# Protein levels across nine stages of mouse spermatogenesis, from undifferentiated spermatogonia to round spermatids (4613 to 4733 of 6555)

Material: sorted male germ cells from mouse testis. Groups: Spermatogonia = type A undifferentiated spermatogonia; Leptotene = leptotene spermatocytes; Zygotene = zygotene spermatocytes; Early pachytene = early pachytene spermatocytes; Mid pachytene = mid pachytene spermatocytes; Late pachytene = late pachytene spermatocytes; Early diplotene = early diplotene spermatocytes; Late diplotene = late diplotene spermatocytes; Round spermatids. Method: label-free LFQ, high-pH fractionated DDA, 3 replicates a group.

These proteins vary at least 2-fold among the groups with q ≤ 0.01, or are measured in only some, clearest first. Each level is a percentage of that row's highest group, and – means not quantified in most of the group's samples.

| Symbol | Protein name | Spermatogonia | Leptotene | Zygotene | Early pachytene | Mid pachytene | Late pachytene | Early diplotene | Late diplotene | Round spermatids |
| --- | --- | --- | --- | --- | --- | --- | --- | --- | --- | --- |
| Nek3 | Serine/threonine-protein kinase Nek3 | 47 | 100 | 70 | 51 | 43 | 38 | 34 | 25 | 30 |
| Eif3b | Eukaryotic translation initiation factor 3 subunit B | 95 | 72 | 48 | 50 | 68 | 82 | 78 | 90 | 100 |
| Tbc1d13 | TBC1 domain family member 13 | 100 | 84 | 34 | 37 | 41 | 28 | 38 | 40 | 64 |
| Git1 | ARF GTPase-activating protein GIT1 | 89 | 58 | 50 | 38 | 36 | 52 | 60 | 73 | 100 |
| Hint1 | Adenosine 5'-monophosphoramidase HINT1 | 56 | 100 | 39 | 54 | 58 | 52 | 33 | 18 | 31 |
| Cnbd2 | Cyclic nucleotide-binding domain-containing protein 2 | – | – | – | 4 | – | – | – | – | 100 |
| Cops7a | COP9 signalosome complex subunit 7a | 66 | 49 | 41 | 42 | 100 | 75 | 66 | 68 | 75 |
| Trappc2l | Trafficking protein particle complex subunit 2-like protein | 43 | 37 | 45 | 50 | 89 | 97 | 100 | 85 | 65 |
| Hps5 | BLOC-2 complex member HPS5 | 70 | 88 | 100 | 47 | 39 | 34 | 21 | 46 | 14 |
| Rffl | E3 ubiquitin-protein ligase rififylin | 100 | 15 | 20 | 18 | 26 | 30 | 34 | 44 | 42 |
| Blm | RecQ-like DNA helicase BLM | 40 | 67 | 60 | 43 | 79 | 100 | 75 | 60 | 40 |
| Ppp1ca | Serine/threonine-protein phosphatase PP1-alpha catalytic subunit | 67 | 42 | 30 | 26 | 18 | 20 | 31 | 72 | 100 |
| Q8VCE4 | Uncharacterized protein C9orf40 homolog | 49 | 34 | 49 | 52 | 100 | 83 | 72 | 54 | 54 |
| Arpc5l | Actin-related protein 2/3 complex subunit 5-like protein | 100 | 45 | 41 | 28 | 48 | 33 | 16 | 65 | 74 |
| Tmem258 | Dolichyl-diphosphooligosaccharide--protein glycosyltransferase subunit TMEM258 | 34 | 65 | 62 | 100 | 75 | 80 | 53 | 97 | 75 |
| Cdc23 | Cell division cycle protein 23 homolog | 100 | 83 | 52 | 44 | 57 | 37 | 42 | 34 | 41 |
| Nme4 | Nucleoside diphosphate kinase, mitochondrial | 83 | 100 | 70 | 73 | 62 | 38 | 63 | 36 | 35 |
| Nbea | Neurobeachin | 43 | 90 | 100 | 81 | 48 | 51 | 53 | 26 | 32 |
| Zmat2 | Zinc finger matrin-type protein 2 | 28 | 36 | 31 | 28 | 53 | 100 | 86 | 37 | 33 |
| Myo1g | Unconventional myosin-Ig | 26 | – | – | 23 | 78 | – | 100 | 76 | 68 |
| Hdhd2 | Haloacid dehalogenase-like hydrolase domain-containing protein 2 | 29 | 34 | 43 | 48 | 70 | 84 | 100 | 65 | 90 |
| Stard3nl | STARD3 N-terminal-like protein | 100 | 47 | 69 | 38 | 36 | 34 | 27 | 26 | 31 |
| Pak4 | Serine/threonine-protein kinase PAK 4 | 95 | 98 | 67 | 100 | 79 | 38 | 52 | 42 | 41 |
| Ppm1a | Protein phosphatase 1A | 85 | 100 | 76 | 68 | 48 | 44 | 37 | 28 | 92 |
| Rnf20 | E3 ubiquitin-protein ligase BRE1A | 63 | 100 | 64 | 41 | 62 | 56 | 54 | 61 | 51 |
| Gns | N-acetylglucosamine-6-sulfatase | 58 | 39 | 75 | 100 | 94 | 83 | 72 | 69 | 68 |
| Tspan15 | Tetraspanin-15 | 33 | 70 | 74 | 100 | – | – | 22 | 20 | – |
| G3bp2 | Ras GTPase-activating protein-binding protein 2 | 100 | 81 | 46 | 41 | 57 | 70 | 81 | 60 | 60 |
| Lipt1 | Lipoyl amidotransferase LIPT1, mitochondrial | 93 | 25 | 35 | 37 | 62 | 100 | 91 | 83 | 72 |
| Xrcc6 | X-ray repair cross-complementing protein 6 | 100 | 56 | 46 | 44 | 57 | 63 | 59 | 53 | 67 |
| Pdia3 | Protein disulfide-isomerase A3 | 52 | 49 | 58 | 62 | 57 | 57 | 67 | 100 | 100 |
| Rrn3 | RNA polymerase I-specific transcription initiation factor RRN3 | 88 | 79 | 92 | 100 | 54 | 47 | 29 | 22 | 49 |
| Stat5a | Signal transducer and activator of transcription 5A | 89 | 10 | 12 | 50 | 100 | – | – | 7 | 6 |
| Cds2 | Phosphatidate cytidylyltransferase 2 | 83 | 62 | 100 | 64 | 42 | 36 | 25 | 41 | 37 |
| Rela | Transcription factor p65 | 61 | 51 | 35 | 46 | 81 | 86 | 100 | 98 | 82 |
| Fem1c | Protein fem-1 homolog C | 27 | – | – | 16 | 63 | 100 | – | 87 | 56 |
| Trir | Telomerase RNA component interacting RNase | 39 | 30 | 21 | 19 | 62 | 32 | 43 | 57 | 100 |
| Cep350 | Centrosome-associated protein 350 | 27 | 57 | 47 | 45 | 44 | 62 | 78 | 100 | 55 |
| Spef1 | Sperm flagellar protein 1 | – | – | – | – | 20 | 64 | 73 | 100 | 44 |
| Neurl4 | Neuralized-like protein 4 | 38 | 95 | 86 | 100 | 68 | 58 | 55 | 58 | 66 |
| Ube2b | Ubiquitin-conjugating enzyme E2 B | 34 | 100 | 7 | 41 | 75 | 45 | 53 | 41 | 38 |
| Coq3 | Ubiquinone biosynthesis O-methyltransferase, mitochondrial | 39 | 69 | 94 | 100 | 81 | 70 | 68 | 68 | 71 |
| Bcl9l | B-cell CLL/lymphoma 9-like protein | 100 | 39 | – | 19 | – | – | – | 13 | – |
| Lsg1 | Large subunit GTPase 1 homolog | 87 | 56 | 100 | 90 | 41 | 42 | 43 | 62 | 56 |
| Smu1 | WD40 repeat-containing protein SMU1 | 41 | 100 | 65 | 77 | 63 | 74 | 81 | 89 | 86 |
| Rnf141 | RING finger protein 141 | 6 | 100 | 24 | 74 | 36 | 16 | 13 | 5 | 67 |
| Chd4 | Chromodomain-helicase-DNA-binding protein 4 | 100 | 61 | 60 | 66 | 65 | 58 | 59 | 49 | 43 |
| Fbxo28 | F-box only protein 28 | 100 | 64 | 86 | 92 | 47 | 40 | 38 | 35 | 37 |
| Ubp1 | Upstream-binding protein 1 | 100 | 80 | 54 | 21 | 23 | 33 | – | 22 | 27 |
| Ndufa8 | NADH dehydrogenase [ubiquinone] 1 alpha subcomplex subunit 8 | 74 | 44 | 55 | 72 | 82 | 100 | 93 | 93 | 90 |
| Edf1 | Endothelial differentiation-related factor 1 | 69 | 42 | 27 | 33 | 77 | 69 | 85 | 65 | 100 |
| Gucy1a1 | Guanylate cyclase soluble subunit alpha-1 | 100 | 18 | 15 | 7 | 4 | 18 | 18 | 49 | 9 |
| Rangap1 | Ran GTPase-activating protein 1 | 100 | 81 | 50 | 49 | 53 | 50 | 50 | 49 | 45 |
| Ndufa10 | NADH dehydrogenase [ubiquinone] 1 alpha subcomplex subunit 10, mitochondrial | 70 | 44 | 67 | 85 | 78 | 82 | 92 | 100 | 83 |
| Trappc3 | Trafficking protein particle complex subunit 3 | 37 | 84 | 55 | 51 | 63 | 78 | 100 | 97 | 80 |
| Rps3a | Small ribosomal subunit protein eS1 | 100 | 74 | 48 | 49 | 88 | 89 | 78 | 72 | 88 |
| U2surp | U2 snRNP-associated SURP motif-containing protein | 47 | 74 | 63 | 75 | 90 | 87 | 100 | 92 | 87 |
| Wdr33 | pre-mRNA 3' end processing protein WDR33 | 61 | 57 | 49 | 57 | 68 | 84 | 94 | 100 | 98 |
| Ilkap | Integrin-linked kinase-associated serine/threonine phosphatase 2C | 65 | 69 | 100 | 80 | 59 | 53 | 41 | 35 | 44 |
| Pex3 | Peroxisomal biogenesis factor 3 | 53 | 61 | 100 | 93 | 43 | 46 | 37 | 50 | 52 |
| Myo5a | Unconventional myosin-Va | 43 | 59 | 97 | 100 | 71 | 69 | 51 | 56 | 51 |
| Nufip1 | FMR1-interacting protein NUFIP1 | 64 | 46 | 42 | 100 | 36 | 41 | 16 | 12 | 38 |
| Cnot3 | CCR4-NOT transcription complex subunit 3 | 100 | 78 | 66 | 57 | 57 | 46 | 44 | 39 | 55 |
| Sf3b1 | Splicing factor 3B subunit 1 | 61 | 58 | 48 | 60 | 83 | 81 | 91 | 100 | 83 |
| Ncf1 | Neutrophil cytosol factor 1 | 100 | 5 | – | – | – | – | – | – | – |
| Znf574 | Zinc finger protein 574 | 33 | 30 | 30 | 27 | 53 | 54 | 100 | 80 | 73 |
| Itpk1 | Inositol-tetrakisphosphate 1-kinase | 100 | 20 | 10 | – | – | – | – | – | – |
| Cfdp1 | Craniofacial development protein 1 | 100 | 66 | 48 | 40 | 44 | 66 | 56 | 48 | 52 |
| Cdk5rap1 | Mitochondrial tRNA methylthiotransferase CDK5RAP1 | 74 | 100 | 66 | 55 | 32 | 25 | 27 | 26 | 30 |
| Rmdn1 | Regulator of microtubule dynamics protein 1 | 36 | 41 | 96 | 100 | 67 | 47 | 50 | 44 | 39 |
| Tmem87a | Transmembrane protein 87A | 75 | 100 | 78 | 52 | 45 | 41 | 46 | 61 | 30 |
| Coasy | Bifunctional coenzyme A synthase | 79 | 64 | 39 | 36 | 64 | 81 | 77 | 100 | 80 |
| Snrpd1 | Small nuclear ribonucleoprotein Sm D1 | 29 | 64 | 67 | 61 | 78 | 100 | 91 | 79 | 90 |
| Atg5 | Autophagy protein 5 | 93 | 100 | 77 | 71 | 58 | 50 | 52 | 41 | 47 |
| Ppp1r10 | Serine/threonine-protein phosphatase 1 regulatory subunit 10 | 46 | 39 | 52 | 82 | 97 | 100 | 87 | 91 | 82 |
| Rfc5 | Replication factor C subunit 5 | 100 | 98 | 99 | 77 | 38 | 41 | 43 | 44 | 53 |
| Pnpla7 | Patatin-like phospholipase domain-containing protein 7 | 100 | 36 | 59 | 49 | 41 | 46 | 40 | 53 | 85 |
| Rab3gap1 | Rab3 GTPase-activating protein catalytic subunit | 47 | 49 | 72 | 80 | 100 | 87 | 75 | 81 | 78 |
| Vps16 | Vacuolar protein sorting-associated protein 16 homolog | 86 | 100 | 72 | 60 | 55 | 49 | 44 | 43 | 43 |
| Commd10 | COMM domain-containing protein 10 | 93 | 100 | 65 | 70 | 38 | 47 | – | – | 20 |
| Tcaf2 | TRPM8 channel-associated factor 2 | 100 | 10 | – | 9 | – | – | – | – | – |
| Cavin3 | Caveolae-associated protein 3 | 100 | 22 | – | 8 | – | – | – | – | – |
| Pycr2 | Pyrroline-5-carboxylate reductase 2 | 81 | 47 | 48 | 49 | 93 | 92 | 100 | 91 | 72 |
| Rbm4b | RNA-binding protein 4B | 100 | 88 | 78 | 57 | 41 | 52 | 46 | 42 | 63 |
| Adk | Adenosine kinase | 63 | 93 | 100 | 73 | 57 | 65 | 60 | 45 | 66 |
| Atp6v1b2 | V-type proton ATPase subunit B, brain isoform | 62 | 49 | 52 | 52 | 79 | 81 | 96 | 89 | 100 |
| Psma2 | Proteasome subunit alpha type-2 | 76 | 100 | 42 | 42 | 53 | 35 | 64 | 38 | 52 |
| Naprt | Nicotinate phosphoribosyltransferase | 86 | 100 | 78 | 59 | 39 | 27 | 27 | 21 | 33 |
| Mios | GATOR2 complex protein MIOS | 82 | 73 | 100 | 69 | 53 | 54 | 47 | 42 | 55 |
| Vps8 | Vacuolar protein sorting-associated protein 8 homolog | 71 | 93 | 100 | 52 | 28 | 31 | 12 | – | 28 |
| Top3b | DNA topoisomerase 3-beta-1 | 48 | 48 | 52 | 64 | 94 | 97 | 100 | 89 | 80 |
| Lias | Lipoyl synthase, mitochondrial | 41 | 34 | 79 | 67 | 77 | 100 | 78 | 97 | 48 |
| Larp4 | La-related protein 4 | 73 | 81 | 67 | 100 | 78 | 63 | 40 | 36 | 31 |
| Klc2 | Kinesin light chain 2 | 37 | 87 | 100 | 89 | 78 | 81 | 73 | 72 | 96 |
| Mdm1 | Nuclear protein MDM1 | 15 | 66 | 51 | 50 | 33 | 17 | 24 | 22 | 100 |
| Mad2l2 | Mitotic spindle assembly checkpoint protein MAD2B | – | – | – | 22 | 87 | 95 | 72 | 100 | 70 |
| Nsfl1c | NSFL1 cofactor p47 | 56 | 56 | 49 | 51 | 82 | 89 | 94 | 99 | 100 |
| Trappc2 | Trafficking protein particle complex subunit 2 | 22 | 38 | 59 | 51 | 46 | 80 | 76 | 100 | 51 |
| Dtx3 | Probable E3 ubiquitin-protein ligase DTX3 | – | 26 | 31 | 23 | 67 | 100 | 68 | 73 | 64 |
| Rpp25l | Ribonuclease P protein subunit p25-like protein | 100 | 92 | 74 | 44 | 90 | 51 | 29 | 26 | 29 |
| Nme3 | Nucleoside diphosphate kinase 3 | 39 | 79 | 100 | 83 | 41 | 34 | 33 | 36 | 34 |
| Ercc3 | General transcription and DNA repair factor IIH helicase/translocase subunit XPB | 54 | 41 | 56 | 78 | 89 | 98 | 100 | 95 | 98 |
| Ccdc138 | Coiled-coil domain-containing protein 138 | 77 | 37 | 47 | 54 | 79 | 91 | 100 | 67 | 60 |
| Pitrm1 | Presequence protease, mitochondrial | 100 | 50 | 61 | 63 | 50 | 48 | 45 | 45 | 48 |
| Ndufb11 | NADH dehydrogenase [ubiquinone] 1 beta subcomplex subunit 11, mitochondrial | 100 | 40 | 52 | 78 | 57 | 31 | 35 | 41 | 40 |
| Pnkp | Bifunctional polynucleotide phosphatase/kinase | 58 | 83 | 55 | 49 | 48 | 69 | 91 | 100 | 100 |
| Rpl29 | Large ribosomal subunit protein eL29 | 19 | 74 | 59 | 34 | 19 | 33 | 100 | 11 | 39 |
| Dcdc2 | Doublecortin domain-containing protein 2 | 24 | – | 27 | 29 | 45 | 100 | 77 | 97 | 52 |
| Tent4b | Terminal nucleotidyltransferase 4B | 96 | 100 | 80 | 74 | 49 | 57 | 57 | 52 | 36 |
| Ubr2 | E3 ubiquitin-protein ligase UBR2 | 92 | 100 | 95 | 77 | 90 | 81 | 61 | 49 | 56 |
| Parl | Presenilin-associated rhomboid-like protein, mitochondrial | 51 | 30 | 42 | 43 | 58 | 69 | 52 | 100 | 74 |
| Ect2 | Protein ECT2 | 40 | 70 | 100 | 74 | 58 | 56 | 51 | 70 | 37 |
| Znf518a | Zinc finger protein 518A | 57 | 49 | 34 | 38 | 29 | 27 | 90 | 100 | 85 |
| Mpv17 | Mitochondrial inner membrane protein Mpv17 | 100 | 39 | 54 | 32 | 23 | 19 | 18 | – | – |
| Prss44 | Serine protease 44 | – | – | – | 17 | 30 | 58 | 47 | 100 | 60 |
| Hace1 | E3 ubiquitin-protein ligase HACE1 | 40 | 68 | 59 | 54 | 73 | 92 | 100 | 82 | 99 |
| Fxr2 | RNA-binding protein FXR2 | 42 | 69 | 100 | 72 | 78 | 85 | 87 | 68 | 71 |
| Sec61b | Protein transport protein Sec61 subunit beta | 65 | 94 | 100 | 100 | 46 | 60 | 50 | 43 | 49 |
| Tmem201 | Transmembrane protein 201 | 100 | 31 | 15 | 28 | 19 | 35 | – | 31 | 18 |
| Cdk10 | Cyclin-dependent kinase 10 | 59 | 46 | 20 | 31 | 71 | 100 | 79 | 62 | 46 |
| Nol3 | Nucleolar protein 3 | 40 | 100 | 46 | 36 | 17 | – | – | – | – |